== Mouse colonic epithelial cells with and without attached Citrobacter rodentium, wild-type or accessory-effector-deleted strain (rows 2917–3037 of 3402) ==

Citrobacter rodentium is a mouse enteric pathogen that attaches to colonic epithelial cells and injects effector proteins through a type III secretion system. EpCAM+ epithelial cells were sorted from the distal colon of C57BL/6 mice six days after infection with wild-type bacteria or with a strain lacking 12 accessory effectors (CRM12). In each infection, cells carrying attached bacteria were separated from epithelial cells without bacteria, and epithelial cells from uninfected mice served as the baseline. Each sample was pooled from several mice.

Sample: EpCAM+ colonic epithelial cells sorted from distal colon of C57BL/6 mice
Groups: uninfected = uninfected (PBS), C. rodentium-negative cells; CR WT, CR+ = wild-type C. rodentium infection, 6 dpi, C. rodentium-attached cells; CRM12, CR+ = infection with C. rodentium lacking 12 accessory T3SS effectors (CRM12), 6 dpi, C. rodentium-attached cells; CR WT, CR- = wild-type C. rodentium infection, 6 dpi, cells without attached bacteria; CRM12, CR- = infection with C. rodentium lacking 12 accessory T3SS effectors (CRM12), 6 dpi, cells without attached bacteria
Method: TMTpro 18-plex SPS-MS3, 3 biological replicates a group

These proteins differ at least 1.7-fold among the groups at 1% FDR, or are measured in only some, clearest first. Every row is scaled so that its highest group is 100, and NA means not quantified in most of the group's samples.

Capping protein-inhibiting regulator of actin dynamics (Cracd) [Q5PR69]: uninfected = 100, CR WT, CR+ = 93, CRM12, CR+ = 96, CR WT, CR- = 49, CRM12, CR- = 61; Electron transfer flavoprotein subunit beta (Etfb) [Q9DCW4]: uninfected = 100, CR WT, CR+ = 55, CRM12, CR+ = 62, CR WT, CR- = 55, CRM12, CR- = 62; UPF0488 protein C8orf33 homolog (Q3U6N9): uninfected = 46, CR WT, CR+ = 73, CRM12, CR+ = 73, CR WT, CR- = 93, CRM12, CR- = 100; Complement decay-accelerating factor, GPI-anchored (Cd55) [Q61475]: uninfected = 50, CR WT, CR+ = 100, CRM12, CR+ = 93, CR WT, CR- = 56, CRM12, CR- = 63; MOB kinase activator 1B (Mob1b) [Q8BPB0]: uninfected = 100, CR WT, CR+ = 79, CRM12, CR+ = 65, CR WT, CR- = 51, CRM12, CR- = 52; DNA replication licensing factor MCM2 (Mcm2) [P97310]: uninfected = 57, CR WT, CR+ = 80, CRM12, CR+ = 73, CR WT, CR- = 100, CRM12, CR- = 81; Ubiquitin-associated protein 2 (Ubap2) [Q91VX2]: uninfected = 49, CR WT, CR+ = 69, CRM12, CR+ = 56, CR WT, CR- = 100, CRM12, CR- = 89; WD and tetratricopeptide repeats protein 1 (Wdtc1) [Q80ZK9]: uninfected = 100, CR WT, CR+ = 57, CRM12, CR+ = 57, CR WT, CR- = 56, CRM12, CR- = 64; Solute carrier family 12 member 2 (Slc12a2) [P55012]: uninfected = 51, CR WT, CR+ = 55, CRM12, CR+ = 63, CR WT, CR- = 100, CRM12, CR- = 84; Nucleoside diphosphate-linked moiety X motif 6 (Nudt6) [Q8CH40]: uninfected = 100, CR WT, CR+ = 45, CRM12, CR+ = 64, CR WT, CR- = 49, CRM12, CR- = 69; COMM domain-containing protein 9 (Commd9) [Q8K2Q0]: uninfected = 100, CR WT, CR+ = 57, CRM12, CR+ = 55, CR WT, CR- = 80, CRM12, CR- = 76; E3 ubiquitin-protein ligase CBL-B (Cblb) [Q3TTA7]: uninfected = 100, CR WT, CR+ = 56, CRM12, CR+ = 47, CR WT, CR- = 47, CRM12, CR- = 53; Lysosomal alpha-mannosidase (Man2b1) [O09159]: uninfected = 100, CR WT, CR+ = 57, CRM12, CR+ = 73, CR WT, CR- = 60, CRM12, CR- = 69; Small acidic protein (Smap) [Q9R0P4]: uninfected = 100, CR WT, CR+ = 67, CRM12, CR+ = 50, CR WT, CR- = 91, CRM12, CR- = 84; Mitochondrial inner membrane m-AAA protease component AFG3L2 (Afg3l2) [Q8JZQ2]: uninfected = 100, CR WT, CR+ = 61, CRM12, CR+ = 64, CR WT, CR- = 58, CRM12, CR- = 66.
Sequestosome-1 (Sqstm1) [Q64337]: uninfected = 57, CR WT, CR+ = 100, CRM12, CR+ = 100, CR WT, CR- = 77, CRM12, CR- = 71; Ubiquitin carboxyl-terminal hydrolase 40 (Usp40) [Q8BWR4]: uninfected = 100, CR WT, CR+ = 61, CRM12, CR+ = 57, CR WT, CR- = 60, CRM12, CR- = 55; L-seryl-tRNA(Sec) kinase (Pstk) [Q8BP74]: uninfected = 100, CR WT, CR+ = 53, CRM12, CR+ = 64, CR WT, CR- = 59, CRM12, CR- = 65; ATP-dependent RNA helicase DDX50 (Ddx50) [Q99MJ9]: uninfected = 56, CR WT, CR+ = 73, CRM12, CR+ = 82, CR WT, CR- = 100, CRM12, CR- = 95; Mannose-1-phosphate guanylyltransferase catalytic subunit beta (Gmppb) [Q8BTZ7]: uninfected = 100, CR WT, CR+ = 56, CRM12, CR+ = 58, CR WT, CR- = 77, CRM12, CR- = 74; N-alpha-acetyltransferase 50 (Naa50) [Q6PGB6]: uninfected = 74, CR WT, CR+ = 100, CRM12, CR+ = 90, CR WT, CR- = 54, CRM12, CR- = 56; Mitochondrial disaggregase (Clpb) [Q60649]: uninfected = 52, CR WT, CR+ = 100, CRM12, CR+ = 87, CR WT, CR- = 63, CRM12, CR- = 69; Protein tyrosine phosphatase type IVA 2 (Ptp4a2) [O70274]: uninfected = 100, CR WT, CR+ = 90, CRM12, CR+ = 70, CR WT, CR- = 42, CRM12, CR- = 67; Spermatogenesis-associated protein 13 (Spata13) [Q5DU57]: uninfected = 100, CR WT, CR+ = 59, CRM12, CR+ = 59, CR WT, CR- = 57, CRM12, CR- = 59; Mortality factor 4-like protein 2 (Morf4l2) [Q9R0Q4]: uninfected = 56, CR WT, CR+ = 83, CRM12, CR+ = 82, CR WT, CR- = 100, CRM12, CR- = 90; Spartin (Spart) [Q8R1X6]: uninfected = 100, CR WT, CR+ = 52, CRM12, CR+ = 55, CR WT, CR- = 63, CRM12, CR- = 66; Unconventional myosin-Ie (Myo1e) [E9Q634]: uninfected = 100, CR WT, CR+ = 83, CRM12, CR+ = 82, CR WT, CR- = 56, CRM12, CR- = 69; Heterogeneous nuclear ribonucleoprotein F (Hnrnpf) [Q9Z2X1]: uninfected = 100, CR WT, CR+ = 60, CRM12, CR+ = 57, CR WT, CR- = 73, CRM12, CR- = 70; Mitochondrial basic amino acids transporter (Slc25a29) [Q8BL03]: uninfected = 100, CR WT, CR+ = 53, CRM12, CR+ = 58, CR WT, CR- = 75, CRM12, CR- = 74; Protein-L-isoaspartate(D-aspartate) O-methyltransferase (Pcmt1) [P23506]: uninfected = 100, CR WT, CR+ = 59, CRM12, CR+ = 67, CR WT, CR- = 53, CRM12, CR- = 61.
Complement C3 (C3) [P01027]: uninfected = 59, CR WT, CR+ = 100, CRM12, CR+ = 81, CR WT, CR- = 60, CRM12, CR- = 48; Succinate dehydrogenase [ubiquinone] flavoprotein subunit, mitochondrial (Sdha) [Q8K2B3]: uninfected = 100, CR WT, CR+ = 62, CRM12, CR+ = 62, CR WT, CR- = 53, CRM12, CR- = 62; Ubiquitin-conjugating enzyme E2 variant 1 (Ube2v1) [Q9CZY3]: uninfected = 100, CR WT, CR+ = 54, CRM12, CR+ = 52, CR WT, CR- = 66, CRM12, CR- = 65; Solute carrier family 25 member 44 (Slc25a44) [Q8BGF9]: uninfected = 100, CR WT, CR+ = 56, CRM12, CR+ = 58, CR WT, CR- = 57, CRM12, CR- = 47; Oxidoreductase NAD-binding domain-containing protein 1 (Oxnad1) [Q8VE38]: uninfected = 100, CR WT, CR+ = 57, CRM12, CR+ = 66, CR WT, CR- = 66, CRM12, CR- = 71; COMM domain-containing protein 5 (Commd5) [Q8R395]: uninfected = 100, CR WT, CR+ = 42, CRM12, CR+ = 49, CR WT, CR- = 52, CRM12, CR- = 63; Beta-1,4-glucuronyltransferase 1 (B4gat1) [Q8BWP8]: uninfected = 54, CR WT, CR+ = 91, CRM12, CR+ = 81, CR WT, CR- = 88, CRM12, CR- = 100; Threonine--tRNA ligase 2, cytoplasmic (Tars3) [Q8BLY2]: uninfected = 100, CR WT, CR+ = 52, CRM12, CR+ = 52, CR WT, CR- = 52, CRM12, CR- = 54; Ubiquitin-like protein 3 (Ubl3) [Q9Z2M6]: uninfected = 100, CR WT, CR+ = 56, CRM12, CR+ = 66, CR WT, CR- = 52, CRM12, CR- = 59; Inactive tyrosine-protein kinase PEAK1 (Peak1) [Q69Z38]: uninfected = 100, CR WT, CR+ = 57, CRM12, CR+ = 66, CR WT, CR- = 56, CRM12, CR- = 70; Adenine nucleotide translocase lysine N-methyltransferase (Antkmt) [Q501J2]: uninfected = 55, CR WT, CR+ = 82, CRM12, CR+ = 86, CR WT, CR- = 100, CRM12, CR- = 96; Transmembrane protein 102 (Tmem102) [Q3UPR7]: uninfected = 100, CR WT, CR+ = 56, CRM12, CR+ = 42, CR WT, CR- = 55, CRM12, CR- = 61; Replication protein A 14 kDa subunit (Rpa3) [Q9CQ71]: uninfected = 57, CR WT, CR+ = 69, CRM12, CR+ = 60, CR WT, CR- = 100, CRM12, CR- = 88; Delta(24)-sterol reductase (Dhcr24) [Q8VCH6]: uninfected = 50, CR WT, CR+ = 68, CRM12, CR+ = 100, CR WT, CR- = 90, CRM12, CR- = 79; Testis-specific Y-encoded-like protein 1 (Tspyl1) [O88852]: uninfected = 55, CR WT, CR+ = 66, CRM12, CR+ = 65, CR WT, CR- = 100, CRM12, CR- = 97.
Protein KHNYN (Khnyn) [Q80U38]: uninfected = 100, CR WT, CR+ = 61, CRM12, CR+ = 56, CR WT, CR- = 56, CRM12, CR- = 64; Protein Hook homolog 1 (Hook1) [Q8BIL5]: uninfected = 100, CR WT, CR+ = 58, CRM12, CR+ = 59, CR WT, CR- = 76, CRM12, CR- = 75; Actin-related protein 2/3 complex subunit 5-like protein (Arpc5l) [Q9D898]: uninfected = 100, CR WT, CR+ = 72, CRM12, CR+ = 74, CR WT, CR- = 53, CRM12, CR- = 62; Sex comb on midleg-like protein 4 (Scml4) [Q80VG1]: uninfected = 90, CR WT, CR+ = 50, CRM12, CR+ = 60, CR WT, CR- = 100, CRM12, CR- = 85; Legumain (Lgmn) [O89017]: uninfected = 53, CR WT, CR+ = 100, CRM12, CR+ = 78, CR WT, CR- = 62, CRM12, CR- = 67; Costars family protein ABRACL (Abracl) [Q4KML4]: uninfected = 100, CR WT, CR+ = 45, CRM12, CR+ = 50, CR WT, CR- = 72, CRM12, CR- = 73; RNA-binding protein 3 (Rbm3) [O89086]: uninfected = 75, CR WT, CR+ = 61, CRM12, CR+ = 57, CR WT, CR- = 96, CRM12, CR- = 100; NEDD8-activating enzyme E1 catalytic subunit (Uba3) [Q8C878]: uninfected = 100, CR WT, CR+ = 47, CRM12, CR+ = 48, CR WT, CR- = 56, CRM12, CR- = 52; SNARE-associated protein Snapin (Snapin) [Q9Z266]: uninfected = 100, CR WT, CR+ = 54, CRM12, CR+ = 57, CR WT, CR- = 82, CRM12, CR- = 91; Dihydrolipoyllysine-residue succinyltransferase component of 2-oxoglutarate dehydrogenase complex, mitochondrial (Dlst) [Q9D2G2]: uninfected = 100, CR WT, CR+ = 54, CRM12, CR+ = 60, CR WT, CR- = 57, CRM12, CR- = 61; Prefoldin subunit 5 (Pfdn5) [Q9WU28]: uninfected = 90, CR WT, CR+ = 60, CRM12, CR+ = 54, CR WT, CR- = 100, CRM12, CR- = 97; Exosome complex component MTR3 (Exosc6) [Q8BTW3]: uninfected = 51, CR WT, CR+ = 58, CRM12, CR+ = 62, CR WT, CR- = 100, CRM12, CR- = 99; Antiviral innate immune response effector IFIT1 (Ifit1) [Q64282]: uninfected = 100, CR WT, CR+ = 46, CRM12, CR+ = 46, CR WT, CR- = 38, CRM12, CR- = 55; Netrin receptor UNC5B (Unc5b) [Q8K1S3]: uninfected = 64, CR WT, CR+ = 100, CRM12, CR+ = 87, CR WT, CR- = 55, CRM12, CR- = 50; Leucine-rich repeat flightless-interacting protein 1 (Lrrfip1) [Q3UZ39]: uninfected = 56, CR WT, CR+ = 100, CRM12, CR+ = 82, CR WT, CR- = 58, CRM12, CR- = 58.
cAMP-dependent protein kinase type II-beta regulatory subunit (Prkar2b) [P31324]: uninfected = 100, CR WT, CR+ = 62, CRM12, CR+ = 94, CR WT, CR- = 37, CRM12, CR- = 46; Ubiquitin-like-conjugating enzyme ATG3 (Atg3) [Q9CPX6]: uninfected = 100, CR WT, CR+ = 96, CRM12, CR+ = 83, CR WT, CR- = 56, CRM12, CR- = 59; Cathepsin E (Ctse) [P70269]: uninfected = 100, CR WT, CR+ = 53, CRM12, CR+ = 64, CR WT, CR- = 48, CRM12, CR- = 65; NADH dehydrogenase [ubiquinone] 1 alpha subcomplex subunit 13 (Ndufa13) [Q9ERS2]: uninfected = 100, CR WT, CR+ = 58, CRM12, CR+ = 67, CR WT, CR- = 61, CRM12, CR- = 64; Tyrosine-protein phosphatase non-receptor type 13 (Ptpn13) [Q64512]: uninfected = 100, CR WT, CR+ = 51, CRM12, CR+ = 62, CR WT, CR- = 67, CRM12, CR- = 62; Vacuolar protein sorting-associated protein 53 homolog (Vps53) [Q8CCB4]: uninfected = 100, CR WT, CR+ = 65, CRM12, CR+ = 55, CR WT, CR- = 58, CRM12, CR- = 55; Cadherin-related family member 5 (Cdhr5) [Q8VHF2]: uninfected = 100, CR WT, CR+ = 61, CRM12, CR+ = 67, CR WT, CR- = 55, CRM12, CR- = 72; DNA polymerase subunit gamma-2 (Polg2) [Q9QZM2]: uninfected = 100, CR WT, CR+ = 54, CRM12, CR+ = 54, CR WT, CR- = 50, CRM12, CR- = 55; 14-3-3 protein eta (Ywhah) [P68510]: uninfected = 100, CR WT, CR+ = 57, CRM12, CR+ = 55, CR WT, CR- = 79, CRM12, CR- = 78; 5'-AMP-activated protein kinase catalytic subunit alpha-2 (Prkaa2) [Q8BRK8]: uninfected = 100, CR WT, CR+ = 57, CRM12, CR+ = 58, CR WT, CR- = 58, CRM12, CR- = 55; Endoplasmic reticulum membrane adapter protein XK (Xk) [Q9QXY7]: uninfected = 100, CR WT, CR+ = 70, CRM12, CR+ = 68, CR WT, CR- = 56, CRM12, CR- = 66; ATPase PAAT (Paat) [Q9D2Q3]: uninfected = 50, CR WT, CR+ = 70, CRM12, CR+ = 69, CR WT, CR- = 100, CRM12, CR- = 82; Ubiquitin-like protein NEDD8 (Nedd8) [P29595]: uninfected = 95, CR WT, CR+ = 48, CRM12, CR+ = 58, CR WT, CR- = 76, CRM12, CR- = 100; Histidine-rich glycoprotein (Hrg) [Q9ESB3]: uninfected = 82, CR WT, CR+ = 100, CRM12, CR+ = 74, CR WT, CR- = 54, CRM12, CR- = 50; Centrosomal protein 43 (Cep43) [Q66JX5]: uninfected = 53, CR WT, CR+ = 100, CRM12, CR+ = 98, CR WT, CR- = 98, CRM12, CR- = 86.
dCTP pyrophosphatase 1 (Dctpp1) [Q9QY93]: uninfected = 100, CR WT, CR+ = 48, CRM12, CR+ = 58, CR WT, CR- = 83, CRM12, CR- = 94; Cytoplasmic dynein 1 light intermediate chain 1 (Dync1li1) [Q8R1Q8]: uninfected = 100, CR WT, CR+ = 62, CRM12, CR+ = 61, CR WT, CR- = 58, CRM12, CR- = 63; NAD(P)H-hydrate epimerase (Naxe) [Q8K4Z3]: uninfected = 100, CR WT, CR+ = 59, CRM12, CR+ = 63, CR WT, CR- = 49, CRM12, CR- = 60; COMM domain-containing protein 1 (Commd1) [Q8K4M5]: uninfected = 100, CR WT, CR+ = 56, CRM12, CR+ = 51, CR WT, CR- = 78, CRM12, CR- = 78; Short-chain dehydrogenase/reductase 3 (Dhrs3) [O88876]: uninfected = 53, CR WT, CR+ = 100, CRM12, CR+ = 79, CR WT, CR- = 80, CRM12, CR- = 69; Acetyl-coenzyme A synthetase 2-like, mitochondrial (Acss1) [Q99NB1]: uninfected = 100, CR WT, CR+ = 57, CRM12, CR+ = 71, CR WT, CR- = 59, CRM12, CR- = 61; Protein strawberry notch homolog 2 (Sbno2) [Q7TNB8]: uninfected = 54, CR WT, CR+ = 89, CRM12, CR+ = 77, CR WT, CR- = 100, CRM12, CR- = 78; Ankyrin repeat and SAM domain-containing protein 4B (Anks4b) [Q8K3X6]: uninfected = 100, CR WT, CR+ = 61, CRM12, CR+ = 53, CR WT, CR- = 61, CRM12, CR- = 60; Alpha-2-macroglobulin receptor-associated protein (Lrpap1) [P55302]: uninfected = 55, CR WT, CR+ = 77, CRM12, CR+ = 92, CR WT, CR- = 90, CRM12, CR- = 100; Short/branched chain specific acyl-CoA dehydrogenase, mitochondrial (Acadsb) [Q9DBL1]: uninfected = 100, CR WT, CR+ = 56, CRM12, CR+ = 69, CR WT, CR- = 58, CRM12, CR- = 68; Arf-GAP with SH3 domain, ANK repeat and PH domain-containing protein 2 (Asap2) [Q7SIG6]: uninfected = 100, CR WT, CR+ = 65, CRM12, CR+ = 55, CR WT, CR- = 54, CRM12, CR- = 55; Chloride channel protein 2 (Clcn2) [Q9R0A1]: uninfected = 100, CR WT, CR+ = 87, CRM12, CR+ = 85, CR WT, CR- = 55, CRM12, CR- = 72; NAD-dependent malic enzyme, mitochondrial (Me2) [Q99KE1]: uninfected = 100, CR WT, CR+ = 68, CRM12, CR+ = 71, CR WT, CR- = 56, CRM12, CR- = 67; Solute carrier family 41 member 1 (Slc41a1) [Q8BJA2]: uninfected = 55, CR WT, CR+ = 82, CRM12, CR+ = 82, CR WT, CR- = 100, CRM12, CR- = 88; Receptor-type tyrosine-protein phosphatase kappa (Ptprk) [P35822]: uninfected = 54, CR WT, CR+ = 80, CRM12, CR+ = 81, CR WT, CR- = 100, CRM12, CR- = 95.
Mitogen-activated protein kinase kinase kinase kinase 4 (Map4k4) [P97820]: uninfected = 100, CR WT, CR+ = 49, CRM12, CR+ = 52, CR WT, CR- = 66, CRM12, CR- = 56; Lipopolysaccharide-responsive and beige-like anchor protein (Lrba) [Q9ESE1]: uninfected = 100, CR WT, CR+ = 67, CRM12, CR+ = 60, CR WT, CR- = 55, CRM12, CR- = 54; Prolyl-tRNA synthetase associated domain-containing protein 1 (Prorsd1) [Q9D820]: uninfected = 100, CR WT, CR+ = 51, CRM12, CR+ = 51, CR WT, CR- = 75, CRM12, CR- = 77; Ran GTPase-activating protein 1 (Rangap1) [P46061]: uninfected = 57, CR WT, CR+ = 93, CRM12, CR+ = 96, CR WT, CR- = 100, CRM12, CR- = 88; Gigaxonin (Gan) [Q8CA72]: uninfected = 100, CR WT, CR+ = 53, CRM12, CR+ = 42, CR WT, CR- = 93, CRM12, CR- = 83; Methylmalonyl-CoA epimerase, mitochondrial (Mcee) [Q9D1I5]: uninfected = 100, CR WT, CR+ = 51, CRM12, CR+ = 58, CR WT, CR- = 47, CRM12, CR- = 62; Exosome complex component CSL4 (Exosc1) [Q9DAA6]: uninfected = 54, CR WT, CR+ = 61, CRM12, CR+ = 63, CR WT, CR- = 100, CRM12, CR- = 87; NADH dehydrogenase [ubiquinone] 1 alpha subcomplex subunit 12 (Ndufa12) [Q7TMF3]: uninfected = 100, CR WT, CR+ = 60, CRM12, CR+ = 66, CR WT, CR- = 57, CRM12, CR- = 64; Serine/threonine-protein kinase Nek6 (Nek6) [Q9ES70]: uninfected = 51, CR WT, CR+ = 82, CRM12, CR+ = 74, CR WT, CR- = 100, CRM12, CR- = 66; Dihydrolipoyl dehydrogenase, mitochondrial (Dld) [O08749]: uninfected = 100, CR WT, CR+ = 55, CRM12, CR+ = 68, CR WT, CR- = 59, CRM12, CR- = 63; Alpha-2-HS-glycoprotein (Ahsg) [P29699]: uninfected = 67, CR WT, CR+ = 100, CRM12, CR+ = 84, CR WT, CR- = 53, CRM12, CR- = 57; Etoposide-induced protein 2.4 (Ei24) [Q61070]: uninfected = 100, CR WT, CR+ = 49, CRM12, CR+ = 55, CR WT, CR- = 49, CRM12, CR- = 50; BCL2/adenovirus E1B 19 kDa protein-interacting protein 3 (Bnip3) [O55003]: uninfected = 100, CR WT, CR+ = 90, CRM12, CR+ = 84, CR WT, CR- = 55, CRM12, CR- = 56; Protein S100-A10 (S100a10) [P08207]: uninfected = 100, CR WT, CR+ = 52, CRM12, CR+ = 52, CR WT, CR- = 52, CRM12, CR- = 66; Isoamyl acetate-hydrolyzing esterase 1 homolog (Iah1) [Q9DB29]: uninfected = 100, CR WT, CR+ = 58, CRM12, CR+ = 41, CR WT, CR- = 42, CRM12, CR- = 52.
NADH-ubiquinone oxidoreductase chain 1 (Mtnd1) [P03888]: uninfected = 100, CR WT, CR+ = 54, CRM12, CR+ = 58, CR WT, CR- = 61, CRM12, CR- = 51; NADH-ubiquinone oxidoreductase chain 2 (mt-Nd2) [P03893]: uninfected = 100, CR WT, CR+ = 56, CRM12, CR+ = 58, CR WT, CR- = 60, CRM12, CR- = 49; Ubiquitin carboxyl-terminal hydrolase 9X (Usp9x) [P70398]: uninfected = 100, CR WT, CR+ = 69, CRM12, CR+ = 57, CR WT, CR- = 64, CRM12, CR- = 65; Tissue factor (F3) [P20352]: uninfected = 100, CR WT, CR+ = 92, CRM12, CR+ = 97, CR WT, CR- = 56, CRM12, CR- = 55; Serine/threonine-protein phosphatase 6 regulatory subunit 1 (Ppp6r1) [Q7TSI3]: uninfected = 100, CR WT, CR+ = 59, CRM12, CR+ = 52, CR WT, CR- = 69, CRM12, CR- = 61; Pseudouridylate synthase TRUB2, mitochondrial (Trub2) [Q91WG3]: uninfected = 52, CR WT, CR+ = 69, CRM12, CR+ = 73, CR WT, CR- = 96, CRM12, CR- = 100; General vesicular transport factor p115 (Uso1) [Q9Z1Z0]: uninfected = 100, CR WT, CR+ = 91, CRM12, CR+ = 79, CR WT, CR- = 63, CRM12, CR- = 58; Dipeptidyl peptidase 4 (Dpp4) [P28843]: uninfected = 55, CR WT, CR+ = 65, CRM12, CR+ = 73, CR WT, CR- = 100, CRM12, CR- = 97; Caspase recruitment domain-containing protein 14 (Card14) [Q99KF0]: uninfected = 52, CR WT, CR+ = 100, CRM12, CR+ = 89, CR WT, CR- = 95, CRM12, CR- = 91; Vacuolar protein sorting-associated protein 37A (Vps37a) [Q8CHS8]: uninfected = 100, CR WT, CR+ = 57, CRM12, CR+ = 53, CR WT, CR- = 70, CRM12, CR- = 68; Geranylgeranyl transferase type-1 subunit beta (Pggt1b) [Q8BUY9]: uninfected = 100, CR WT, CR+ = 48, CRM12, CR+ = 49, CR WT, CR- = 55, CRM12, CR- = 51; Spliceosome associated factor 3, U4/U6 recycling protein (Sart3) [Q9JLI8]: uninfected = 100, CR WT, CR+ = 80, CRM12, CR+ = 71, CR WT, CR- = 66, CRM12, CR- = 57; A-kinase anchor protein 7 isoform gamma (Akap7) [Q7TN79]: uninfected = 100, CR WT, CR+ = 56, CRM12, CR+ = 60, CR WT, CR- = 78, CRM12, CR- = 86; Cytochrome P450 2D26 (Cyp2d26) [Q8CIM7]: uninfected = 89, CR WT, CR+ = 77, CRM12, CR+ = 100, CR WT, CR- = 47, CRM12, CR- = 68; Zinc finger ZZ-type and EF-hand domain-containing protein 1 (Zzef1) [Q5SSH7]: uninfected = 100, CR WT, CR+ = 55, CRM12, CR+ = 51, CR WT, CR- = 70, CRM12, CR- = 64.
Dynamin-binding protein (Dnmbp) [Q6TXD4]: uninfected = 100, CR WT, CR+ = 53, CRM12, CR+ = 55, CR WT, CR- = 55, CRM12, CR- = 53.